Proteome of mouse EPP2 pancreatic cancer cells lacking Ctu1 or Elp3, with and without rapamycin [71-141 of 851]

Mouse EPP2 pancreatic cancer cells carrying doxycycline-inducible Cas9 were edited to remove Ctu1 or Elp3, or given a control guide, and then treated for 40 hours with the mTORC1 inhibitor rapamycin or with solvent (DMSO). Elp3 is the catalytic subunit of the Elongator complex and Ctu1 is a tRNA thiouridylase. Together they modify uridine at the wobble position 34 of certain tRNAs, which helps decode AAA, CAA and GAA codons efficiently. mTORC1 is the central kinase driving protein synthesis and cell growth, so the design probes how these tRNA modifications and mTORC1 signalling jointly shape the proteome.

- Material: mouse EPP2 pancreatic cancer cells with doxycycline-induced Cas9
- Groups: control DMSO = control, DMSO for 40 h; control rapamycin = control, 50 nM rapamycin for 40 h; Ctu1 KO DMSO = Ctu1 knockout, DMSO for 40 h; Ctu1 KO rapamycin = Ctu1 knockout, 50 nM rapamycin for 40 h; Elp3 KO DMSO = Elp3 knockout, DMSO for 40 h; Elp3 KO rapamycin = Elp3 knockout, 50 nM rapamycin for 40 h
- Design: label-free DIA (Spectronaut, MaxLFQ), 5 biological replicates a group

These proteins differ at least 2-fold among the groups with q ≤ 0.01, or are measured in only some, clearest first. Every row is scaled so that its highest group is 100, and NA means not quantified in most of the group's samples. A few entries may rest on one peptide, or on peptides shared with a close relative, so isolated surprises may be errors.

gene	control DMSO	control rapamycin	Ctu1 KO DMSO	Ctu1 KO rapamycin	Elp3 KO DMSO	Elp3 KO rapamycin
Ube2c	100	89	78	29	62	27
Vwa5a	21	39	37	98	37	100
Hjurp	100	70	75	37	64	29
Idi1	100	93	58	22	38	19
Rad51ap1	100	74	72	40	62	35
Dna2	100	63	91	32	86	38
Slc35d1	25	34	40	83	57	100
Cavin2	26	53	50	100	58	90
Ugt1a6	21	34	53	85	94	100
Baiap2l1	37	45	57	99	71	100
Aars1	42	41	70	100	89	98
Acad10	30	45	38	100	41	95
Pon2	36	43	61	92	75	100
Ddx11	100	90	90	43	86	41
Dhrs7	33	26	50	100	61	100
Pnn	100	66	73	33	59	32
Fam83d	100	71	93	47	83	39
Cgnl1	31	70	50	100	57	89
Serpinb6	35	49	53	90	67	100
Aldh18a1	53	41	73	100	90	98
Ska1	100	63	76	36	68	32
Impdh1	100	56	79	39	78	45
Flrt2	31	60	39	88	59	100
Sorcs2	17	20	33	91	46	100
Gramd4	38	59	47	96	55	100
Dtna	29	50	43	95	54	100
Peg10	25	46	48	52	100	90
Mttp	34	54	46	100	37	73
Niban1	33	44	49	93	74	100
Ska3	100	60	78	40	64	32
Cdc45	100	87	70	40	56	36
Ncam1	28	45	48	100	61	91
Mnd1	89	100	70	32	52	25
Fam110c	33	34	55	86	78	100
Nceh1	39	40	54	100	76	93
Ahnak2	29	60	37	99	51	100
Kif15	100	86	83	45	69	42
Ogdhl	27	53	43	100	37	84
Sfxn3	34	55	39	90	46	100
Mcrip2	100	57	75	34	73	29
Trim16	35	37	52	100	64	97
Rin2	34	49	45	87	43	100
Spag5	100	73	80	38	71	34
Gpatch4	100	78	68	41	65	45
Map3k6	36	53	48	82	59	100
Hells	100	85	82	40	76	37
Sqor	27	36	36	85	57	100
Irs1	36	62	65	100	67	79
Pcdh19	32	51	56	90	60	100
Atl3	43	67	57	93	66	100
Fbxl20	32	56	35	82	41	100
Anxa7	44	52	54	100	61	98
Bub1b	100	85	85	51	76	45
Kif4	100	89	84	47	82	45
Aldh2	39	66	47	96	57	100
Pclaf	100	89	86	42	76	36
Ptk2b	39	51	44	100	35	75
Cdca3	100	63	79	36	68	34
Lpcat2	35	41	47	81	55	100
Myh9	41	63	58	95	60	100
Ccdc9b	18	64	36	100	32	99
Micall1	36	52	46	95	56	100
Kpna2	100	81	85	37	78	34
Cyb5r3	40	54	52	96	59	100
Chaf1b	100	82	85	47	77	41
Aurkb	100	77	86	48	75	43
Hmgcs1	90	100	95	42	67	38
Mfap1a/Mfap1b	100	82	81	44	68	36
Crip1	36	54	62	100	67	88
Wdhd1	100	89	91	47	82	46
Hexa	27	47	48	100	66	92